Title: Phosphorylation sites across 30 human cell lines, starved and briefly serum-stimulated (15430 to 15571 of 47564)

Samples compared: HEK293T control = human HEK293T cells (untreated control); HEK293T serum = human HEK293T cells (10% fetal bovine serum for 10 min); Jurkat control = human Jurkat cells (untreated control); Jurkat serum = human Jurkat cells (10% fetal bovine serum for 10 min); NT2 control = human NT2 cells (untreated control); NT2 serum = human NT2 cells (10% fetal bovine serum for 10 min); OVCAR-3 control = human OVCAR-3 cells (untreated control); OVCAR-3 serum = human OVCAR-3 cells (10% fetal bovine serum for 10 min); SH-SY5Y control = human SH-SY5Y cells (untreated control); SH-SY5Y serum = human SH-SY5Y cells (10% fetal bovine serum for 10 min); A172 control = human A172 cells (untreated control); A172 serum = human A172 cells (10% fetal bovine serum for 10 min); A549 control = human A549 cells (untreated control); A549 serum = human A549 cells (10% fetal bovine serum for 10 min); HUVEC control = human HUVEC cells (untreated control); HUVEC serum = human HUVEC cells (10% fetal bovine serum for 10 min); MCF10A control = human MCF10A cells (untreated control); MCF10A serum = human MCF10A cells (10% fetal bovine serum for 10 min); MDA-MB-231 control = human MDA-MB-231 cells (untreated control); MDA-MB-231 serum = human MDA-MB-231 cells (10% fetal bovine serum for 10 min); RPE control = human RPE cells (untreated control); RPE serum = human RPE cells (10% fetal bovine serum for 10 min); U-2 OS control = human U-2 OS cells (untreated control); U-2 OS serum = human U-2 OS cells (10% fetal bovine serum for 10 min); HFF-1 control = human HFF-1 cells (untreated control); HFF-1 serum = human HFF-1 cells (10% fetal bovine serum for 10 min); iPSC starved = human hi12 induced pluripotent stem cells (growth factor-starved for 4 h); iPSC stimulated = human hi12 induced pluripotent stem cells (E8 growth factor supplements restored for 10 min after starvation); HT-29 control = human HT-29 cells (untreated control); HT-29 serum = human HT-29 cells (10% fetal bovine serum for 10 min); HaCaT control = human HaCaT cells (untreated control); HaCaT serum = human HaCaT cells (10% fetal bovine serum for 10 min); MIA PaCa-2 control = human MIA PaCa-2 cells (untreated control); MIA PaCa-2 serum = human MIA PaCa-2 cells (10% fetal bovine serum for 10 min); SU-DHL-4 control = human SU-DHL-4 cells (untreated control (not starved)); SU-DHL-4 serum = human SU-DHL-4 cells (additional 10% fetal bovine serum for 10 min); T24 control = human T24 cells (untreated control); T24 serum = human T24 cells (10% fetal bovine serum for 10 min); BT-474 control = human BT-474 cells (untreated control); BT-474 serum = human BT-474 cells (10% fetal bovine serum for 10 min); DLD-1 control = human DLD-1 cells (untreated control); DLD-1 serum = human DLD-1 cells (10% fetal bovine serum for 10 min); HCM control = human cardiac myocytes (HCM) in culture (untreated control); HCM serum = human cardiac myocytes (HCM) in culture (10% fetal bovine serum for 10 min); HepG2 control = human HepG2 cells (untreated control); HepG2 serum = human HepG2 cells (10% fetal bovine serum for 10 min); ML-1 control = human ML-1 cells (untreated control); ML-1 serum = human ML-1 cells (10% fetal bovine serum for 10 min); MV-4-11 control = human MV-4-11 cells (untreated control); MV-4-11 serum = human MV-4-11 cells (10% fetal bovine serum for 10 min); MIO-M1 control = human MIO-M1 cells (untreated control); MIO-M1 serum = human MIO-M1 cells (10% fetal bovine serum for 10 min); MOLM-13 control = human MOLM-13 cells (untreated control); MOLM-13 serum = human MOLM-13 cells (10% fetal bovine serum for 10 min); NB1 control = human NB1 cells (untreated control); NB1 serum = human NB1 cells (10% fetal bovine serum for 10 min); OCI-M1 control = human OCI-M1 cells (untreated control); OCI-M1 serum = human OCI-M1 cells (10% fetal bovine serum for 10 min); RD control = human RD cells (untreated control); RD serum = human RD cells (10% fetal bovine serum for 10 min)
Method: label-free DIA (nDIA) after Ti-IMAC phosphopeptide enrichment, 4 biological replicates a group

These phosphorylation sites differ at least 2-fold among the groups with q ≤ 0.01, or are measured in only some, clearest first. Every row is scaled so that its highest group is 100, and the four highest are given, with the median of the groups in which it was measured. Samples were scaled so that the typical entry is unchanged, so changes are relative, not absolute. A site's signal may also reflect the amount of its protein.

Gene	Residue	Accession	Description	Levels
VCP	S702	P55072	Transitional endoplasmic reticulum ATPase	RPE control (100), BT-474 control (87), BT-474 serum (79), RPE serum (67), median of 60 (29)
RBSN	S215	Q9H1K0	Rabenosyn-5	NB1 control (100), NB1 serum (98), A172 serum (78), A172 control (74), median of 28 (25)
SYNCRIP	S587	O60506	Heterogeneous nuclear ribonucleoprotein Q	RD serum (100), RD control (94), iPSC stimulated (63), HCM control (62), median of 54 (14)
CYBA	T147	P13498	Cytochrome b-245 light chain	ML-1 serum (100), ML-1 control (78), SU-DHL-4 control (60), SU-DHL-4 serum (47), median of 26 (5)
SNX12	S73	Q9UMY4	Sorting nexin-12	MCF10A control (100), MCF10A serum (96), HUVEC control (73), HUVEC serum (69), median of 56 (17)
AHNAK2	S4120	Q8IVF2	Protein AHNAK2	HCM control (100), HCM serum (31), HaCaT control (22), RPE control (15), median of 26 (5)
SPAG5	S12	Q96R06	Sperm-associated antigen 5	BT-474 control (100), BT-474 serum (91), OCI-M1 control (48), NB1 control (46), median of 46 (12)
ASCC3	S2195	Q8N3C0	Activating signal cointegrator 1 complex subunit 3	HFF-1 control (100), MCF10A control (99), NB1 control (73), HT-29 control (72), median of 60 (28)
TMEM44	S333	Q2T9K0	Transmembrane protein 44	HCM control (100), HUVEC control (83), RPE serum (78), RPE control (73), median of 56 (13)
OIP5	S225	O43482	Protein Mis18-beta	iPSC starved (100), iPSC stimulated (97), NT2 control (92), MDA-MB-231 serum (92), median of 44 (41)
SSH3	S9	Q8TE77	Protein phosphatase Slingshot homolog 3	HT-29 serum (100), HFF-1 control (97), HT-29 control (97), HFF-1 serum (85), median of 54 (13)
USP45	S450	Q70EL2	Ubiquitin carboxyl-terminal hydrolase 45	SU-DHL-4 control (100), SU-DHL-4 serum (85), ML-1 serum (62), MIA PaCa-2 serum (62), median of 60 (20)
PRKD3	S539	O94806	Serine/threonine-protein kinase D3	OVCAR-3 control (100), HCM serum (77), OVCAR-3 serum (69), NB1 serum (69), median of 24 (8)
TBCK	S890	Q8TEA7	TBC domain-containing protein kinase-like protein	HUVEC control (100), HUVEC serum (96), HCM control (86), HCM serum (78), median of 60 (13)
DPYSL2	T509	Q16555	Dihydropyrimidinase-related protein 2	HCM control (100), MIO-M1 control (92), NB1 control (81), SH-SY5Y control (72), median of 60 (19)
MDC1	S108	Q14676	Mediator of DNA damage checkpoint protein 1	OCI-M1 serum (100), OCI-M1 control (94), MOLM-13 control (93), MOLM-13 serum (88), median of 60 (26)
SLX4	S383	Q8IY92	Structure-specific endonuclease subunit SLX4	SU-DHL-4 control (100), SU-DHL-4 serum (94), MV-4-11 control (81), MV-4-11 serum (80), median of 30 (21)
YY1	S365	P25490	Transcriptional repressor protein YY1	MOLM-13 serum (100), MOLM-13 control (92), SU-DHL-4 serum (28), T24 control (27), median of 28 (7)
POLR2A	S1931	P24928	DNA-directed RNA polymerase II subunit RPB1	Jurkat control (100), HEK293T control (89), SU-DHL-4 control (85), HEK293T serum (84), median of 48 (49)
LIMCH1	S601	Q9UPQ0	LIM and calponin homology domains-containing protein 1	NB1 serum (100), NB1 control (99), T24 control (48), MDA-MB-231 serum (43), median of 34 (12)
CEPT1	S18	Q9Y6K0	Choline/ethanolaminephosphotransferase 1	ML-1 control (100), ML-1 serum (85), HT-29 control (78), Jurkat serum (78), median of 46 (20)
NCKAP5L	S440	Q9HCH0	Nck-associated protein 5-like	HUVEC control (100), NB1 control (88), HUVEC serum (78), SH-SY5Y control (77), median of 60 (36)
ZMYM1	S406	Q5SVZ6	Zinc finger MYM-type protein 1	NT2 control (100), NT2 serum (81), HEK293T control (58), DLD-1 control (49), median of 12 (36)
CDC7	S277	O00311	Cell division cycle 7-related protein kinase	NT2 control (100), SH-SY5Y control (88), iPSC starved (78), RD serum (73), median of 40 (38)
SLK	S469	Q9H2G2	STE20-like serine/threonine-protein kinase	MIA PaCa-2 control (100), MIA PaCa-2 serum (88), RD serum (54), MCF10A serum (47), median of 46 (14)
ZIC5	S576	Q96T25	Zinc finger protein ZIC 5	iPSC starved (100), NT2 control (60), NT2 serum (56), iPSC stimulated (51), median of 10 (8)
GOT2	S143	P00505	Aspartate aminotransferase, mitochondrial	HepG2 control (100), HepG2 serum (98), DLD-1 control (87), DLD-1 serum (76), median of 54 (21)
TAF2	S1185	Q6P1X5	Transcription initiation factor TFIID subunit 2	HT-29 control (100), HT-29 serum (94), MV-4-11 serum (89), HEK293T serum (89), median of 60 (32)
RANBP10	S490	Q6VN20	Ran-binding protein 10	U-2 OS serum (100), U-2 OS control (59), OVCAR-3 serum (47), MV-4-11 serum (39), median of 24 (23)
KLF2	T173	Q9Y5W3	Krueppel-like factor 2	HUVEC serum (100), RPE serum (96), HUVEC control (58), A172 serum (54), median of 22 (6)
CD44	S718	P16070	CD44 antigen	HFF-1 serum (100), RPE serum (89), MIO-M1 control (80), MIO-M1 serum (58), median of 32 (13)
FANCE	S194	Q9HB96	Fanconi anemia group E protein	U-2 OS serum (100), U-2 OS control (86), SH-SY5Y serum (74), MOLM-13 serum (66), median of 32 (40)
SIPA1L1	T1573	O43166	Signal-induced proliferation-associated 1-like protein 1	HFF-1 serum (100), DLD-1 control (68), DLD-1 serum (58), HFF-1 control (53), median of 28 (25)
TP53BP1	S316	Q12888	TP53-binding protein 1	HT-29 serum (100), NT2 control (74), HT-29 control (73), T24 serum (63), median of 44 (13)
TRPM7	S1527	Q96QT4	Transient receptor potential cation channel subfamily M member 7	HFF-1 control (100), MIO-M1 control (88), HCM control (70), ML-1 control (61), median of 60 (19)
VPS13D	S1038	Q5THJ4	Intermembrane lipid transfer protein VPS13D	ML-1 control (100), ML-1 serum (98), OVCAR-3 control (84), MIO-M1 control (72), median of 60 (38)
SNW1	S14	Q13573	SNW domain-containing protein 1	U-2 OS serum (100), iPSC starved (92), MIA PaCa-2 serum (85), MIA PaCa-2 control (77), median of 40 (33)
ABI1	S231	Q8IZP0	Abl interactor 1	HFF-1 control (100), HFF-1 serum (69), HaCaT serum (66), HCM serum (63), median of 60 (24)
SCRIB	S764	Q14160	Protein scribble homolog	SU-DHL-4 serum (100), MDA-MB-231 control (100), MDA-MB-231 serum (99), HEK293T serum (98), median of 60 (35)
STK3	T174	Q13188	Serine/threonine-protein kinase 3	HFF-1 serum (100), SU-DHL-4 control (90), SU-DHL-4 serum (79), HFF-1 control (70), median of 50 (26)
STAT5B	S193	P51692	Signal transducer and activator of transcription 5B	OCI-M1 serum (100), OCI-M1 control (98), SU-DHL-4 control (79), SU-DHL-4 serum (62), median of 58 (16)
MAP4K4	S852	O95819	Mitogen-activated protein kinase kinase kinase kinase 4	HCM control (100), HCM serum (85), MIO-M1 serum (76), Jurkat control (62), median of 30 (15)
HMMR	S20	O75330	Hyaluronan mediated motility receptor	HaCaT serum (100), HaCaT control (100), OVCAR-3 control (82), OCI-M1 control (73), median of 52 (29)
MRE11	S275	P49959	Double-strand break repair protein MRE11	MDA-MB-231 control (100), MDA-MB-231 serum (99), NB1 control (88), HepG2 control (86), median of 56 (27)
RBL2	T417	Q08999	Retinoblastoma-like protein 2	MV-4-11 control (100), MV-4-11 serum (97), SU-DHL-4 serum (56), HT-29 serum (53), median of 58 (16)
AMOTL2	S236	Q9Y2J4	Angiomotin-like protein 2	OVCAR-3 control (100), OVCAR-3 serum (68), HFF-1 control (64), HT-29 control (53), median of 46 (16)
DAPK1	S368	P53355	Death-associated protein kinase 1	HUVEC serum (100), HUVEC control (91), SH-SY5Y serum (61), HaCaT serum (61), median of 18 (26)
WBP11	S600	Q9Y2W2	WW domain-binding protein 11	T24 serum (100), U-2 OS serum (60), HaCaT serum (47), BT-474 serum (46), median of 60 (13)
DENND4C	S968	Q5VZ89	DENN domain-containing protein 4C	OVCAR-3 serum (100), NB1 serum (83), NB1 control (79), RPE serum (79), median of 60 (23)
SH3RF3	S542	Q8TEJ3	E3 ubiquitin-protein ligase SH3RF3	MDA-MB-231 control (100), MDA-MB-231 serum (87), T24 control (84), HCM control (79), median of 24 (30)
PRPSAP2	T5	O60256	Phosphoribosyl pyrophosphate synthase-associated protein 2	DLD-1 control (100), NB1 control (74), MDA-MB-231 serum (71), MDA-MB-231 control (66), median of 60 (28)
RAB11FIP1	S529	Q6WKZ4	Rab11 family-interacting protein 1	A549 serum (100), A549 control (99), SU-DHL-4 serum (95), SU-DHL-4 control (94), median of 40 (38)
BAP1	S369	Q92560	Ubiquitin carboxyl-terminal hydrolase BAP1	HaCaT control (100), DLD-1 control (87), HepG2 control (83), DLD-1 serum (77), median of 60 (38)
EMD	S60	P50402	Emerin	Jurkat control (100), Jurkat serum (74), MIO-M1 serum (63), MIO-M1 control (62), median of 44 (21)
SVIL	S920	O95425	Supervillin	HaCaT control (100), MDA-MB-231 control (70), MDA-MB-231 serum (69), HaCaT serum (68), median of 56 (20)
PKP4	S1100	Q99569	Plakophilin-4	HepG2 serum (100), HepG2 control (100), HT-29 serum (93), HT-29 control (69), median of 50 (34)
ZNF574	S534	Q6ZN55	Zinc finger protein 574	OCI-M1 control (100), OCI-M1 serum (97), MOLM-13 serum (73), MOLM-13 control (60), median of 58 (19)
SRRM2	S510	Q9UQ35	Serine/arginine repetitive matrix protein 2	RD serum (100), RD control (94), NT2 control (81), SU-DHL-4 serum (66), median of 54 (23)
MAP3K20	S633	Q9NYL2	Mitogen-activated protein kinase kinase kinase 20	MCF10A control (100), A549 control (81), MDA-MB-231 serum (74), MDA-MB-231 control (65), median of 60 (31)
ANKZF1	S533	Q9H8Y5	tRNA endonuclease ANKZF1	A549 control (100), A549 serum (93), iPSC stimulated (92), DLD-1 control (80), median of 60 (28)
PKP4	S337	Q99569	Plakophilin-4	HepG2 control (100), HT-29 control (88), HepG2 serum (71), HFF-1 control (66), median of 58 (20)
CSNK1E	S354	P49674	Casein kinase I isoform epsilon	HUVEC control (100), NB1 control (94), BT-474 control (87), A172 control (85), median of 34 (40)
CAVIN2	S409	O95810	Caveolae-associated protein 2	A172 serum (100), A172 control (94), HUVEC serum (60), HUVEC control (45), median of 16 (4)
DHX40	S648	Q8IX18	Probable ATP-dependent RNA helicase DHX40	HepG2 serum (100), HEK293T serum (96), HepG2 control (85), OCI-M1 serum (79), median of 38 (34)
NUMA1	S1991	Q14980	Nuclear mitotic apparatus protein 1	OCI-M1 control (100), OCI-M1 serum (86), OVCAR-3 control (67), T24 serum (66), median of 56 (20)
SNIP1	S54	Q8TAD8	Smad nuclear-interacting protein 1	MIA PaCa-2 control (100), NT2 control (99), SH-SY5Y control (88), MIA PaCa-2 serum (80), median of 60 (33)
MDC1	T1589	Q14676	Mediator of DNA damage checkpoint protein 1	OVCAR-3 control (100), OVCAR-3 serum (92), OCI-M1 control (82), HT-29 serum (82), median of 60 (43)
SAP30	S131	O75446	Histone deacetylase complex subunit SAP30	OCI-M1 serum (100), MV-4-11 serum (88), MOLM-13 serum (80), OCI-M1 control (80), median of 34 (19)
ARHGAP39	S690	Q9C0H5	Rho GTPase-activating protein 39	BT-474 serum (100), BT-474 control (52), NB1 control (44), NT2 control (37), median of 44 (10)
JUND	S259	P17535	Transcription factor JunD	MOLM-13 control (100), MOLM-13 serum (98), OCI-M1 serum (78), MV-4-11 serum (48), median of 32 (9)
SRRM2	S508	Q9UQ35	Serine/arginine repetitive matrix protein 2	RD serum (100), RD control (94), NT2 control (81), SU-DHL-4 serum (66), median of 54 (23)
FAM171A1	T452	Q5VUB5	Protein FAM171A1	HUVEC serum (100), HCM serum (98), RPE serum (85), HepG2 serum (73), median of 44 (24)
SSB	S325	P05455	Lupus La protein	MOLM-13 serum (100), MOLM-13 control (68), Jurkat control (32), MV-4-11 serum (21), median of 20 (4)
SLC7A6OS	S168	Q96CW6	Probable RNA polymerase II nuclear localization protein SLC7A6OS	MIO-M1 control (100), HCM control (91), MIO-M1 serum (69), OCI-M1 control (56), median of 50 (12)
DDX59	S156	Q5T1V6	Probable ATP-dependent RNA helicase DDX59	SH-SY5Y serum (100), SH-SY5Y control (89), A549 control (77), NT2 serum (62), median of 46 (20)
PKP1	S142	Q13835	Plakophilin-1	HaCaT control (100), HaCaT serum (70), MCF10A control (<1), BT-474 control (<1), median of 6 (<1)
PLK1	S326	P53350	Serine/threonine-protein kinase PLK1	T24 control (100), HaCaT serum (95), T24 serum (67), RD control (35), median of 30 (20)
VIM	S459	P08670	Vimentin	U-2 OS serum (100), MIA PaCa-2 control (99), MIA PaCa-2 serum (99), iPSC stimulated (67), median of 30 (19)
MED13	S1029	Q9UHV7	Mediator of RNA polymerase II transcription subunit 13	HaCaT serum (100), HaCaT control (73), T24 serum (10), MIA PaCa-2 serum (6), median of 18 (2)
CDK13	S315	Q14004	Cyclin-dependent kinase 13	SU-DHL-4 control (100), SU-DHL-4 serum (90), Jurkat control (78), Jurkat serum (75), median of 46 (21)
TOM1	S462	O60784	Target of Myb1 membrane trafficking protein	HFF-1 serum (100), U-2 OS serum (63), HCM serum (55), NB1 serum (36), median of 60 (11)
DLG5	T1183	Q8TDM6	Disks large homolog 5	RPE control (100), HCM control (68), RPE serum (65), ML-1 control (63), median of 46 (25)
ZNF185	S519	O15231	Zinc finger protein 185	MDA-MB-231 serum (100), MDA-MB-231 control (93), U-2 OS serum (57), U-2 OS control (55), median of 38 (22)
ARFGEF1	S243	Q9Y6D6	Brefeldin A-inhibited guanine nucleotide-exchange protein 1	HUVEC control (100), HT-29 control (84), HUVEC serum (65), BT-474 control (55), median of 58 (16)
ZMYND8	S425	Q9ULU4	MYND-type zinc finger-containing chromatin reader ZMYND8	MIA PaCa-2 serum (100), BT-474 serum (78), MDA-MB-231 serum (73), HT-29 serum (72), median of 60 (33)
ZSCAN22	S9	P10073	Zinc finger and SCAN domain-containing protein 22	BT-474 serum (100), BT-474 control (94), HepG2 serum (73), OCI-M1 serum (70), median of 48 (15)
POLR1E	S385	Q9GZS1	DNA-directed RNA polymerase I subunit RPA49	SU-DHL-4 control (100), MOLM-13 serum (79), MOLM-13 control (76), SU-DHL-4 serum (71), median of 22 (4)
ACTB	Y166	P60709	Actin, cytoplasmic 1	OCI-M1 serum (100), OCI-M1 control (96), MOLM-13 serum (68), MOLM-13 control (60), median of 26 (15)
NRK	S424	Q7Z2Y5	Nik-related protein kinase	ML-1 serum (100), BT-474 control (26), ML-1 control (19), RPE serum (6), median of 14 (2)
KRT6A	S67	P02538	Keratin, type II cytoskeletal 6A	MCF10A control (100), MCF10A serum (96), HaCaT control (46), HaCaT serum (41), median of 6 (41)
CERT1	S135	Q9Y5P4	Ceramide transfer protein	iPSC starved (100), BT-474 control (97), HCM control (89), BT-474 serum (86), median of 52 (19)
EIF4A1	S218	P60842	Eukaryotic initiation factor 4A-I	HUVEC control (100), MCF10A serum (93), iPSC stimulated (67), MOLM-13 serum (66), median of 30 (24)
FLNC	S2714	Q14315	Filamin-C	MIO-M1 control (100), RD serum (96), RD control (89), U-2 OS serum (86), median of 28 (19)
UMPS	S335	P11172	Uridine 5'-monophosphate synthase	OVCAR-3 control (100), DLD-1 control (75), DLD-1 serum (55), OVCAR-3 serum (55), median of 28 (14)
MYCBP2	S2353	O75592	E3 ubiquitin-protein ligase MYCBP2	SU-DHL-4 control (100), SU-DHL-4 serum (87), OCI-M1 control (74), MDA-MB-231 serum (72), median of 60 (27)
ANKRD12	S543	Q6UB98	Ankyrin repeat domain-containing protein 12	SU-DHL-4 control (100), SU-DHL-4 serum (87), BT-474 control (67), OCI-M1 control (38), median of 38 (10)
GMPS	S181	P49915	GMP synthase [glutamine-hydrolyzing]	MV-4-11 control (100), Jurkat control (89), MV-4-11 serum (75), MIA PaCa-2 control (72), median of 42 (21)
UBR5	S1755	O95071	E3 ubiquitin-protein ligase UBR5	MV-4-11 serum (100), MV-4-11 control (97), MIA PaCa-2 serum (65), MIA PaCa-2 control (64), median of 44 (27)
RAB7A	S72	P51149	Ras-related protein Rab-7a	HCM control (100), HCM serum (99), MDA-MB-231 serum (93), HFF-1 serum (84), median of 60 (22)
ZDHHC5	S543	Q9C0B5	Palmitoyltransferase ZDHHC5	HCM serum (100), HCM control (90), OVCAR-3 serum (56), OVCAR-3 control (55), median of 30 (12)
NHSL1	S24	Q5SYE7	NHS-like protein 1	HepG2 control (100), HepG2 serum (93), iPSC stimulated (8), iPSC starved (6), median of 8 (2)
SIPA1L3	S1364	O60292	Signal-induced proliferation-associated 1-like protein 3	A549 control (100), HT-29 control (94), HT-29 serum (90), A549 serum (88), median of 60 (23)
PHLPP1	S425	O60346	PH domain leucine-rich repeat-containing protein phosphatase 1	MV-4-11 serum (100), iPSC stimulated (98), iPSC starved (91), MV-4-11 control (89), median of 56 (17)
MED1	S1347	Q15648	Mediator of RNA polymerase II transcription subunit 1	BT-474 serum (100), BT-474 control (95), Jurkat control (89), Jurkat serum (60), median of 30 (10)
DCP1B	S147	Q8IZD4	mRNA-decapping enzyme 1B	MV-4-11 serum (100), MV-4-11 control (97), HepG2 control (77), HFF-1 control (76), median of 60 (18)
TTC28	S2251	Q96AY4	Tetratricopeptide repeat protein 28	HFF-1 control (100), HUVEC serum (100), HUVEC control (92), HFF-1 serum (80), median of 38 (32)
FH	S351	P07954	Fumarate hydratase, mitochondrial	MCF10A control (100), MCF10A serum (70), A172 control (45), RPE serum (45), median of 42 (14)
FOXM1	S481	Q08050	Forkhead box protein M1	U-2 OS serum (100), MDA-MB-231 serum (97), U-2 OS control (93), SU-DHL-4 serum (89), median of 56 (34)
LAD1	S121	O00515	Ladinin-1	HaCaT control (100), HaCaT serum (88), OVCAR-3 serum (81), OVCAR-3 control (78), median of 18 (13)
WWC3	S586	Q9ULE0	Protein WWC3	BT-474 control (100), BT-474 serum (57), HUVEC control (24), SU-DHL-4 control (21), median of 20 (5)
ARHGEF18	S338	Q6ZSZ5	Rho guanine nucleotide exchange factor 18	MOLM-13 serum (100), MOLM-13 control (88), MV-4-11 control (58), MV-4-11 serum (56), median of 12 (39)
MLX	S7	Q9UH92	Max-like protein X	HepG2 control (100), HepG2 serum (89), Jurkat control (34), Jurkat serum (34), median of 42 (17)
SIPA1L1	S1585	O43166	Signal-induced proliferation-associated 1-like protein 1	HFF-1 control (100), HFF-1 serum (85), OVCAR-3 control (53), DLD-1 serum (51), median of 60 (19)
PHRF1	T1404	Q9P1Y6	PHD and RING finger domain-containing protein 1	MIO-M1 serum (100), RPE serum (91), SH-SY5Y serum (41), HEK293T serum (30), median of 34 (9)
CCNYL1	S105	Q8N7R7	Cyclin-Y-like protein 1	HFF-1 serum (100), HCM serum (81), HFF-1 control (70), HUVEC control (60), median of 60 (25)
ULK1	S544	O75385	Serine/threonine-protein kinase ULK1	A172 control (100), BT-474 control (86), NT2 control (79), BT-474 serum (74), median of 60 (17)
TSC2	S1452	P49815	Tuberin	HCM serum (100), A172 serum (92), A172 control (83), OVCAR-3 serum (78), median of 34 (50)
E2F1	S307	Q01094	Transcription factor E2F1	MV-4-11 serum (100), MV-4-11 control (100), NB1 control (89), MIO-M1 control (52), median of 26 (22)
PHLDB2	T550	Q86SQ0	Pleckstrin homology-like domain family B member 2	HCM serum (100), RD control (79), RD serum (77), HFF-1 serum (73), median of 44 (22)
ZNF609	S467	O15014	Zinc finger protein 609	A549 serum (100), HT-29 serum (87), BT-474 serum (81), HaCaT serum (79), median of 60 (43)
VPS8	S26	Q8N3P4	Vacuolar protein sorting-associated protein 8 homolog	T24 control (100), NB1 serum (57), NT2 control (53), NB1 control (51), median of 60 (21)
FOXA1	Y429	P55317	Hepatocyte nuclear factor 3-alpha	BT-474 serum (100), DLD-1 serum (38), HepG2 serum (32), HepG2 control (27), median of 22 (5)
LEMD3	S331	Q9Y2U8	Inner nuclear membrane protein Man1	HaCaT control (100), HaCaT serum (83), NT2 serum (75), NT2 control (46), median of 34 (9)
PRRG4	S200	Q9BZD6	Transmembrane gamma-carboxyglutamic acid protein 4	OVCAR-3 serum (100), HaCaT serum (93), OVCAR-3 control (54), HaCaT control (47), median of 18 (5)
MKI67	T1764	P46013	Proliferation marker protein Ki-67	MOLM-13 control (100), MOLM-13 serum (82), U-2 OS serum (53), OCI-M1 control (49), median of 36 (11)
TBC1D10B	S707	Q4KMP7	TBC1 domain family member 10B	A172 serum (100), HUVEC serum (81), A172 control (79), NB1 control (70), median of 60 (16)
SHANK1	S1522	Q9Y566	SH3 and multiple ankyrin repeat domains protein 1	NB1 serum (100), NB1 control (56), MOLM-13 serum (17), MOLM-13 control (16), median of 14 (4)
SNRNP200	S1315	O75643	U5 small nuclear ribonucleoprotein 200 kDa helicase	BT-474 serum (100), MIA PaCa-2 control (89), BT-474 control (88), HEK293T serum (72), median of 42 (20)
MYH9	S1714	P35579	Myosin-9	HUVEC control (100), HUVEC serum (92), T24 serum (50), HFF-1 control (38), median of 58 (9)
HUWE1	S649	Q7Z6Z7	E3 ubiquitin-protein ligase HUWE1	MCF10A control (100), MCF10A serum (79), OCI-M1 control (61), OCI-M1 serum (56), median of 58 (14)
NES	S352	P48681	Nestin	HUVEC control (100), HFF-1 control (89), HFF-1 serum (74), iPSC stimulated (73), median of 32 (15)
HEXIM2	T32	Q96MH2	Protein HEXIM2	NT2 control (100), Jurkat control (95), A549 control (90), Jurkat serum (88), median of 58 (20)
MICALL2	T375	Q8IY33	MICAL-like protein 2	HaCaT control (100), HT-29 serum (50), HaCaT serum (45), HT-29 control (41), median of 28 (7)
BCL11A	T208	Q9H165	BCL11 transcription factor A	Jurkat serum (100), Jurkat control (99), MOLM-13 serum (63), MOLM-13 control (59), median of 26 (15)
PRXL2B	S110	Q8TBF2	Prostamide/prostaglandin F synthase	HT-29 control (100), MIO-M1 control (100), MIO-M1 serum (93), MIA PaCa-2 serum (88), median of 52 (23)
KANK1	S312	Q14678	KN motif and ankyrin repeat domain-containing protein 1	HepG2 serum (100), HepG2 control (99), HUVEC control (16), MIO-M1 control (13), median of 16 (7)
ECT2	S376	Q9H8V3	Protein ECT2	BT-474 control (100), BT-474 serum (79), iPSC stimulated (64), iPSC starved (61), median of 42 (11)
STIM1	S512	Q13586	Stromal interaction molecule 1	HFF-1 serum (100), HaCaT control (65), Jurkat serum (54), Jurkat control (52), median of 60 (20)
ASXL2	S224	Q76L83	Putative Polycomb group protein ASXL2	ML-1 serum (100), ML-1 control (81), HCM serum (72), NB1 serum (68), median of 54 (23)
SBF1	T1820	O95248	Myotubularin-related protein 5	RPE control (100), HFF-1 control (95), HCM control (91), HCM serum (67), median of 36 (23)
QSER1	S759	Q2KHR3	Glutamine and serine-rich protein 1	iPSC starved (100), SH-SY5Y control (89), iPSC stimulated (86), RD control (74), median of 42 (27)
NUP155	S1057	O75694	Nuclear pore complex protein Nup155	SU-DHL-4 control (100), MIA PaCa-2 control (75), HT-29 control (73), HT-29 serum (67), median of 54 (27)